# Proteome of human HCT116 cells after 15 and 18 h of auxin-induced UPF1 depletion or DMSO [1-108 of 216]

HCT116 colorectal cancer cells carrying an auxin-inducible degron on UPF1, together with a plant auxin receptor, were treated with indole-3-acetic acid to rapidly degrade UPF1, or with DMSO as a control. UPF1 is the core helicase of nonsense-mediated mRNA decay, the translation-coupled pathway that degrades mRNAs with premature stop codons and regulates many normal transcripts. Whole-cell proteomes were sampled at 15 and 18 h of treatment.

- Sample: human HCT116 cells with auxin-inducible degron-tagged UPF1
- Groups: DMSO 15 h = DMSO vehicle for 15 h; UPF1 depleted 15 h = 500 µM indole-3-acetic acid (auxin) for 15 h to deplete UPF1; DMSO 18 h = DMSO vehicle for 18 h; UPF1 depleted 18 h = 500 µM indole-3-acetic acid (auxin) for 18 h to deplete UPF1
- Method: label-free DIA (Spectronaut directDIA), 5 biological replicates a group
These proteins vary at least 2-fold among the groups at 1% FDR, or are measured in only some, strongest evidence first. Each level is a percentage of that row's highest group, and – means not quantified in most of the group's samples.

- UPF1 – Regulator of nonsense transcripts 1 [Q92900] | DMSO 15 h = 94, UPF1 depleted 15 h = 7, DMSO 18 h = 100, UPF1 depleted 18 h = 7
- LTN1 – E3 ubiquitin-protein ligase listerin [O94822] | DMSO 15 h = 9, UPF1 depleted 15 h = 100, DMSO 18 h = 10, UPF1 depleted 18 h = 95
- SEC31A – Protein transport protein Sec31A [O94979] | DMSO 15 h = 7, UPF1 depleted 15 h = 95, DMSO 18 h = 11, UPF1 depleted 18 h = 100
- KMT2B – Histone-lysine N-methyltransferase 2B [Q9UMN6] | DMSO 15 h = 16, UPF1 depleted 15 h = 89, DMSO 18 h = 13, UPF1 depleted 18 h = 100
- SCD – Stearoyl-CoA desaturase [O00767] | DMSO 15 h = 15, UPF1 depleted 15 h = 77, DMSO 18 h = 14, UPF1 depleted 18 h = 100
- SCNN1A – Epithelial sodium channel subunit alpha [P37088] | DMSO 15 h = 19, UPF1 depleted 15 h = 82, DMSO 18 h = 18, UPF1 depleted 18 h = 100
- SESN2 – Sestrin-2 [P58004] | DMSO 15 h = 18, UPF1 depleted 15 h = 94, DMSO 18 h = 19, UPF1 depleted 18 h = 100
- BRF2 – Transcription factor IIIB 50 kDa subunit [Q9HAW0] | DMSO 15 h = 20, UPF1 depleted 15 h = 97, DMSO 18 h = 18, UPF1 depleted 18 h = 100
- LDLR – Low-density lipoprotein receptor [P01130] | DMSO 15 h = 26, UPF1 depleted 15 h = 92, DMSO 18 h = 26, UPF1 depleted 18 h = 100
- PCSK9 – Proprotein convertase subtilisin/kexin type 9 [Q8NBP7] | DMSO 15 h = 15, UPF1 depleted 15 h = 84, DMSO 18 h = 18, UPF1 depleted 18 h = 100
- STC2 – Stanniocalcin-2 [O76061] | DMSO 15 h = 12, UPF1 depleted 15 h = 84, DMSO 18 h = 19, UPF1 depleted 18 h = 100
- GDF15 – Growth/differentiation factor 15 [Q99988] | DMSO 15 h = 22, UPF1 depleted 15 h = 81, DMSO 18 h = 24, UPF1 depleted 18 h = 100
- PIDD1 [PIDD1_NMDRHT00059550_135_647_NMDRHT00059] | DMSO 15 h = 15, UPF1 depleted 15 h = 87, DMSO 18 h = 22, UPF1 depleted 18 h = 100
- ADAMTS14 – A disintegrin and metalloproteinase with thrombospondin motifs 14 [Q8WXS8] | DMSO 15 h = 16, UPF1 depleted 15 h = 93, DMSO 18 h = 19, UPF1 depleted 18 h = 100
- TAF1D – TATA box-binding protein-associated factor RNA polymerase I subunit D [Q9H5J8] | DMSO 15 h = 26, UPF1 depleted 15 h = 100, DMSO 18 h = 24, UPF1 depleted 18 h = 100
- PLIN2 – Perilipin-2 [Q99541] | DMSO 15 h = 23, UPF1 depleted 15 h = 79, DMSO 18 h = 24, UPF1 depleted 18 h = 100
- FAM219B – Protein FAM219B [Q5XKK7] | DMSO 15 h = 19, UPF1 depleted 15 h = 81, DMSO 18 h = 24, UPF1 depleted 18 h = 100
- HERPUD1 – Homocysteine-responsive endoplasmic reticulum-resident ubiquitin-like domain member 1 protein [Q15011] | DMSO 15 h = 27, UPF1 depleted 15 h = 100, DMSO 18 h = 27, UPF1 depleted 18 h = 77
- ABHD4 – (Lyso)-N-acylphosphatidylethanolamine lipase [Q8TB40] | DMSO 15 h = 15, UPF1 depleted 15 h = 82, DMSO 18 h = 17, UPF1 depleted 18 h = 100
- LAMA5 – Laminin subunit alpha-5 [O15230] | DMSO 15 h = 33, UPF1 depleted 15 h = 100, DMSO 18 h = 32, UPF1 depleted 18 h = 100
- HMGCR – 3-hydroxy-3-methylglutaryl-coenzyme A reductase [P04035] | DMSO 15 h = 100, UPF1 depleted 15 h = 29, DMSO 18 h = 85, UPF1 depleted 18 h = 26
- HMOX1 – Heme oxygenase 1 [P09601] | DMSO 15 h = 31, UPF1 depleted 15 h = 86, DMSO 18 h = 31, UPF1 depleted 18 h = 100
- MAFF – Transcription factor MafF [Q9ULX9] | DMSO 15 h = 38, UPF1 depleted 15 h = 100, DMSO 18 h = 33, UPF1 depleted 18 h = 100
- RHOB – Rho-related GTP-binding protein RhoB [P62745] | DMSO 15 h = 33, UPF1 depleted 15 h = 89, DMSO 18 h = 33, UPF1 depleted 18 h = 100
- TSPYL2 – Testis-specific Y-encoded-like protein 2 [Q9H2G4] | DMSO 15 h = 31, UPF1 depleted 15 h = 100, DMSO 18 h = 28, UPF1 depleted 18 h = 92
- CENPE – Centromere-associated protein E [Q02224] | DMSO 15 h = 34, UPF1 depleted 15 h = 100, DMSO 18 h = 38, UPF1 depleted 18 h = 99
- SMG9 – Nonsense-mediated mRNA decay factor SMG9 [Q9H0W8] | DMSO 15 h = 36, UPF1 depleted 15 h = 93, DMSO 18 h = 39, UPF1 depleted 18 h = 100
- TNFSF9 – Tumor necrosis factor ligand superfamily member 9 [P41273] | DMSO 15 h = 27, UPF1 depleted 15 h = 100, DMSO 18 h = 24, UPF1 depleted 18 h = 95
- MID1IP1 – Mid1-interacting protein 1 [Q9NPA3] | DMSO 15 h = 31, UPF1 depleted 15 h = 95, DMSO 18 h = 34, UPF1 depleted 18 h = 100
- GABARAPL1 – Gamma-aminobutyric acid receptor-associated protein-like 1 [Q9H0R8] | DMSO 15 h = 29, UPF1 depleted 15 h = 94, DMSO 18 h = 33, UPF1 depleted 18 h = 100
- ANKS3 – Ankyrin repeat and SAM domain-containing protein 3 [Q6ZW76] | DMSO 15 h = 26, UPF1 depleted 15 h = 85, DMSO 18 h = 28, UPF1 depleted 18 h = 100
- WHAMM – WASP homolog-associated protein with actin, membranes and microtubules [Q8TF30] | DMSO 15 h = 20, UPF1 depleted 15 h = 100, DMSO 18 h = 32, UPF1 depleted 18 h = 99
- FAM193A – Protein FAM193A [P78312] | DMSO 15 h = 31, UPF1 depleted 15 h = 93, DMSO 18 h = 34, UPF1 depleted 18 h = 100
- APOD – Apolipoprotein D [P05090] | DMSO 15 h = 34, UPF1 depleted 15 h = 95, DMSO 18 h = 34, UPF1 depleted 18 h = 100
- MVK – Mevalonate kinase [Q03426] | DMSO 15 h = 30, UPF1 depleted 15 h = 87, DMSO 18 h = 32, UPF1 depleted 18 h = 100
- RASSF1 – Ras association domain-containing protein 1 [Q9NS23] | DMSO 15 h = 31, UPF1 depleted 15 h = 100, DMSO 18 h = 30, UPF1 depleted 18 h = 93
- POLD4 – DNA polymerase delta subunit 4 [Q9HCU8] | DMSO 15 h = 27, UPF1 depleted 15 h = 80, DMSO 18 h = 28, UPF1 depleted 18 h = 100
- SREBF1 – Sterol regulatory element-binding protein 1 [P36956] | DMSO 15 h = 38, UPF1 depleted 15 h = 97, DMSO 18 h = 36, UPF1 depleted 18 h = 100
- GADD45B – Growth arrest and DNA damage-inducible protein GADD45 beta [O75293] | DMSO 15 h = 23, UPF1 depleted 15 h = 95, DMSO 18 h = 23, UPF1 depleted 18 h = 100
- SLC7A6OS – Probable RNA polymerase II nuclear localization protein SLC7A6OS [Q96CW6] | DMSO 15 h = 31, UPF1 depleted 15 h = 85, DMSO 18 h = 31, UPF1 depleted 18 h = 100
- NPC1 – NPC intracellular cholesterol transporter 1 [O15118] | DMSO 15 h = 44, UPF1 depleted 15 h = 92, DMSO 18 h = 41, UPF1 depleted 18 h = 100
- TEP1 – Telomerase protein component 1 [Q99973] | DMSO 15 h = 28, UPF1 depleted 15 h = 89, DMSO 18 h = 35, UPF1 depleted 18 h = 100
- PDCD4 – Programmed cell death protein 4 [Q53EL6] | DMSO 15 h = 35, UPF1 depleted 15 h = 83, DMSO 18 h = 39, UPF1 depleted 18 h = 100
- BHLHA15 – Class A basic helix-loop-helix protein 15 [Q7RTS1] | DMSO 15 h = 27, UPF1 depleted 15 h = 92, DMSO 18 h = 28, UPF1 depleted 18 h = 100
- PRNP – Major prion protein [A2A2V1] | DMSO 15 h = 44, UPF1 depleted 15 h = 91, DMSO 18 h = 40, UPF1 depleted 18 h = 100
- BBC3 – Bcl-2-binding component 3, isoforms 1/2 [Q9BXH1] | DMSO 15 h = 37, UPF1 depleted 15 h = 84, DMSO 18 h = 37, UPF1 depleted 18 h = 100
- PSMC3IP – Homologous-pairing protein 2 homolog [Q9P2W1] | DMSO 15 h = 40, UPF1 depleted 15 h = 100, DMSO 18 h = 44, UPF1 depleted 18 h = 99
- SMG1 – Serine/threonine-protein kinase SMG1 [Q96Q15] | DMSO 15 h = 45, UPF1 depleted 15 h = 91, DMSO 18 h = 47, UPF1 depleted 18 h = 100
- PTBP2 – Polypyrimidine tract-binding protein 2 [Q9UKA9] | DMSO 15 h = 27, UPF1 depleted 15 h = 100, DMSO 18 h = 31, UPF1 depleted 18 h = 100
- RBCK1 – RanBP-type and C3HC4-type zinc finger-containing protein 1 [Q9BYM8] | DMSO 15 h = 34, UPF1 depleted 15 h = 79, DMSO 18 h = 33, UPF1 depleted 18 h = 100
- ERVMER34-1 – Endogenous retroviral envelope protein HEMO [Q9H9K5] | DMSO 15 h = 95, UPF1 depleted 15 h = 35, DMSO 18 h = 100, UPF1 depleted 18 h = 29
- RIOK3 – Serine/threonine-protein kinase RIO3 [O14730] | DMSO 15 h = 38, UPF1 depleted 15 h = 100, DMSO 18 h = 42, UPF1 depleted 18 h = 98
- NIBAN1 – Protein Niban 1 [Q9BZQ8] | DMSO 15 h = 41, UPF1 depleted 15 h = 75, DMSO 18 h = 43, UPF1 depleted 18 h = 100
- ITFG2 – KICSTOR complex protein ITFG2 [Q969R8] | DMSO 15 h = 38, UPF1 depleted 15 h = 95, DMSO 18 h = 40, UPF1 depleted 18 h = 100
- C1orf116 [C1orf116_NMDRHT00003207_14_2113_NMDRHT00] | DMSO 15 h = 28, UPF1 depleted 15 h = 79, DMSO 18 h = 38, UPF1 depleted 18 h = 100
- SRXN1 – Sulfiredoxin-1 [Q9BYN0] | DMSO 15 h = 46, UPF1 depleted 15 h = 86, DMSO 18 h = 51, UPF1 depleted 18 h = 100
- BTN2A1 – Butyrophilin subfamily 2 member A1 [Q7KYR7] | DMSO 15 h = 28, UPF1 depleted 15 h = 70, DMSO 18 h = 34, UPF1 depleted 18 h = 100
- ZSWIM8 – Zinc finger SWIM domain-containing protein 8 [A7E2V4] | DMSO 15 h = 38, UPF1 depleted 15 h = 92, DMSO 18 h = 45, UPF1 depleted 18 h = 100
- CASC3 – Protein CASC3 [O15234] | DMSO 15 h = 43, UPF1 depleted 15 h = 91, DMSO 18 h = 45, UPF1 depleted 18 h = 100
- DNAJB2 – DnaJ homolog subfamily B member 2 [P25686] | DMSO 15 h = 43, UPF1 depleted 15 h = 94, DMSO 18 h = 47, UPF1 depleted 18 h = 100
- SMIM14 – Small integral membrane protein 14 [Q96QK8] | DMSO 15 h = 28, UPF1 depleted 15 h = 100, DMSO 18 h = 25, UPF1 depleted 18 h = 87
- MAP1LC3B2 – Microtubule-associated protein 1 light chain 3 beta 2 [A6NCE7] | DMSO 15 h = 44, UPF1 depleted 15 h = 89, DMSO 18 h = 49, UPF1 depleted 18 h = 100
- TNFRSF10B – Tumor necrosis factor receptor superfamily member 10B [O14763] | DMSO 15 h = 51, UPF1 depleted 15 h = 98, DMSO 18 h = 47, UPF1 depleted 18 h = 100
- LRIG2 – Leucine-rich repeats and immunoglobulin-like domains protein 2 [O94898] | DMSO 15 h = 31, UPF1 depleted 15 h = 86, DMSO 18 h = 31, UPF1 depleted 18 h = 100
- MSH5-SAPCD1 – DNA mismatch repair protein [A0A024RCV8] | DMSO 15 h = 29, UPF1 depleted 15 h = 91, DMSO 18 h = 28, UPF1 depleted 18 h = 100
- RHOBTB3 – Rho-related BTB domain-containing protein 3 [O94955] | DMSO 15 h = 95, UPF1 depleted 15 h = 52, DMSO 18 h = 100, UPF1 depleted 18 h = 45
- UPP1 – Uridine phosphorylase 1 [Q16831] | DMSO 15 h = 34, UPF1 depleted 15 h = 68, DMSO 18 h = 30, UPF1 depleted 18 h = 100
- PI4K2A – Phosphatidylinositol 4-kinase type 2-alpha [Q9BTU6] | DMSO 15 h = 55, UPF1 depleted 15 h = 93, DMSO 18 h = 49, UPF1 depleted 18 h = 100
- NAXD – ATP-dependent (S)-NAD(P)H-hydrate dehydratase [Q8IW45] | DMSO 15 h = 41, UPF1 depleted 15 h = 94, DMSO 18 h = 44, UPF1 depleted 18 h = 100
- ZFP36L1 – mRNA decay activator protein ZFP36L1 [Q07352] | DMSO 15 h = 43, UPF1 depleted 15 h = 87, DMSO 18 h = 52, UPF1 depleted 18 h = 100
- ERN1 – Serine/threonine-protein kinase/endoribonuclease IRE1 [O75460] | DMSO 15 h = 42, UPF1 depleted 15 h = 90, DMSO 18 h = 43, UPF1 depleted 18 h = 100
- CDCA7 – Cell division cycle-associated protein 7 [Q9BWT1] | DMSO 15 h = 100, UPF1 depleted 15 h = 53, DMSO 18 h = 87, UPF1 depleted 18 h = 39
- ULBP1 – UL16-binding protein 1 [Q9BZM6] | DMSO 15 h = 35, UPF1 depleted 15 h = 83, DMSO 18 h = 29, UPF1 depleted 18 h = 100
- COL18A1 – Collagen alpha-1(XVIII) chain [P39060] | DMSO 15 h = 98, UPF1 depleted 15 h = 57, DMSO 18 h = 100, UPF1 depleted 18 h = 48
- ENGASE – Cytosolic endo-beta-N-acetylglucosaminidase [Q8NFI3] | DMSO 15 h = 43, UPF1 depleted 15 h = 100, DMSO 18 h = 46, UPF1 depleted 18 h = 97
- CDKN1A – Cyclin-dependent kinase inhibitor 1 [P38936] | DMSO 15 h = 46, UPF1 depleted 15 h = 93, DMSO 18 h = 50, UPF1 depleted 18 h = 100
- TMEM242 – Transmembrane protein 242 [Q9NWH2] | DMSO 15 h = 40, UPF1 depleted 15 h = 100, DMSO 18 h = 38, UPF1 depleted 18 h = 97
- SRSF5 – Serine/arginine-rich splicing factor 5 [Q13243] | DMSO 15 h = 100, UPF1 depleted 15 h = 60, DMSO 18 h = 94, UPF1 depleted 18 h = 49
- FNBP4 – Formin-binding protein 4 [Q8N3X1] | DMSO 15 h = 47, UPF1 depleted 15 h = 92, DMSO 18 h = 44, UPF1 depleted 18 h = 100
- NAT9 – Alpha/beta-tubulin-N-acetyltransferase 9 [Q9BTE0] | DMSO 15 h = 23, UPF1 depleted 15 h = 100, DMSO 18 h = 29, UPF1 depleted 18 h = 79
- CLK1 – Dual specificity protein kinase CLK1 [P49759] | DMSO 15 h = 49, UPF1 depleted 15 h = 98, DMSO 18 h = 44, UPF1 depleted 18 h = 100
- IGFBP2 – Insulin-like growth factor-binding protein 2 [P18065] | DMSO 15 h = 98, UPF1 depleted 15 h = 54, DMSO 18 h = 100, UPF1 depleted 18 h = 49
- CYB561 – Transmembrane ascorbate-dependent reductase CYB561 [P49447] | DMSO 15 h = 45, UPF1 depleted 15 h = 88, DMSO 18 h = 41, UPF1 depleted 18 h = 100
- A0A6Q8PHD2 – Interferon-related developmental regulator 1 | DMSO 15 h = 39, UPF1 depleted 15 h = 100, DMSO 18 h = 43, UPF1 depleted 18 h = 100
- NBPF26 – NBPF family member NBPF26 [B4DH59] | DMSO 15 h = 42, UPF1 depleted 15 h = 92, DMSO 18 h = 35, UPF1 depleted 18 h = 100
- CCDC134 – Coiled-coil domain-containing protein 134 [Q9H6E4] | DMSO 15 h = 53, UPF1 depleted 15 h = 97, DMSO 18 h = 45, UPF1 depleted 18 h = 100
- JUN – Transcription factor Jun [P05412] | DMSO 15 h = 37, UPF1 depleted 15 h = 96, DMSO 18 h = 44, UPF1 depleted 18 h = 100
- SREBF2 – Sterol regulatory element-binding protein 2 [Q12772] | DMSO 15 h = 38, UPF1 depleted 15 h = 100, DMSO 18 h = 52, UPF1 depleted 18 h = 92
- CHST12 – Carbohydrate sulfotransferase 12 [Q9NRB3] | DMSO 15 h = 100, UPF1 depleted 15 h = 48, DMSO 18 h = 82, UPF1 depleted 18 h = 34
- GPT2 – Alanine aminotransferase 2 [Q8TD30] | DMSO 15 h = 48, UPF1 depleted 15 h = 94, DMSO 18 h = 48, UPF1 depleted 18 h = 100
- SLC7A11 – Cystine/glutamate transporter [Q9UPY5] | DMSO 15 h = 41, UPF1 depleted 15 h = 90, DMSO 18 h = 37, UPF1 depleted 18 h = 100
- PCLAF – PCNA-associated factor [Q15004] | DMSO 15 h = 94, UPF1 depleted 15 h = 64, DMSO 18 h = 100, UPF1 depleted 18 h = 49
- AGRN – Agrin [O00468] | DMSO 15 h = 41, UPF1 depleted 15 h = 99, DMSO 18 h = 41, UPF1 depleted 18 h = 100
- PKMYT1 – Membrane-associated tyrosine- and threonine-specific cdc2-inhibitory kinase [Q99640] | DMSO 15 h = 100, UPF1 depleted 15 h = 63, DMSO 18 h = 84, UPF1 depleted 18 h = 45
- MELK – Maternal embryonic leucine zipper kinase [Q14680] | DMSO 15 h = 88, UPF1 depleted 15 h = 48, DMSO 18 h = 100, UPF1 depleted 18 h = 43
- SORL1 – Sortilin-related receptor [Q92673] | DMSO 15 h = 100, UPF1 depleted 15 h = 54, DMSO 18 h = 92, UPF1 depleted 18 h = 45
- UBE2J2 – Ubiquitin-conjugating enzyme E2 J2 [Q8N2K1] | DMSO 15 h = 100, UPF1 depleted 15 h = 51, DMSO 18 h = 91, UPF1 depleted 18 h = 40
- APLF – Aprataxin and PNK-like factor [Q8IW19] | DMSO 15 h = 35, UPF1 depleted 15 h = 79, DMSO 18 h = 48, UPF1 depleted 18 h = 100
- ZNF276 – Zinc finger protein 276 [Q8N554] | DMSO 15 h = 42, UPF1 depleted 15 h = 87, DMSO 18 h = 38, UPF1 depleted 18 h = 100
- GTPBP2 – GTP-binding protein 2 [Q9BX10] | DMSO 15 h = 34, UPF1 depleted 15 h = 83, DMSO 18 h = 41, UPF1 depleted 18 h = 100
- TNKS – Poly [ADP-ribose] polymerase tankyrase-1 [O95271] | DMSO 15 h = 39, UPF1 depleted 15 h = 86, DMSO 18 h = 40, UPF1 depleted 18 h = 100
- FBXO44 – F-box only protein 44 [Q9H4M3] | DMSO 15 h = 32, UPF1 depleted 15 h = 89, DMSO 18 h = 46, UPF1 depleted 18 h = 100
- OBI1 – ORC ubiquitin ligase 1 [Q5W0B1] | DMSO 15 h = 94, UPF1 depleted 15 h = 50, DMSO 18 h = 100, UPF1 depleted 18 h = 47
- ZFP36 – mRNA decay activator protein ZFP36 [P26651] | DMSO 15 h = 29, UPF1 depleted 15 h = 90, DMSO 18 h = 37, UPF1 depleted 18 h = 100
- SP140L – Nuclear body protein SP140-like protein [Q9H930] | DMSO 15 h = 44, UPF1 depleted 15 h = 88, DMSO 18 h = 39, UPF1 depleted 18 h = 100
- EXO1 – Exonuclease 1 [Q9UQ84] | DMSO 15 h = 97, UPF1 depleted 15 h = 53, DMSO 18 h = 100, UPF1 depleted 18 h = 44
- LZTR1 – Leucine-zipper-like transcriptional regulator 1 [Q8N653] | DMSO 15 h = 47, UPF1 depleted 15 h = 93, DMSO 18 h = 54, UPF1 depleted 18 h = 100
- IDI1 – Isopentenyl-diphosphate Delta-isomerase 1 [Q13907] | DMSO 15 h = 53, UPF1 depleted 15 h = 92, DMSO 18 h = 49, UPF1 depleted 18 h = 100

UPF1 drops to under a tenth of control in both auxin groups, while LTN1, SEC31A, SESN2, GDF15 and the NMD factor SMG9 rise, consistent with stabilisation of NMD-regulated transcripts, including feedback on the pathway's own components. LDLR, PCSK9 and SCD increase, whereas HMGCR decreases under depletion.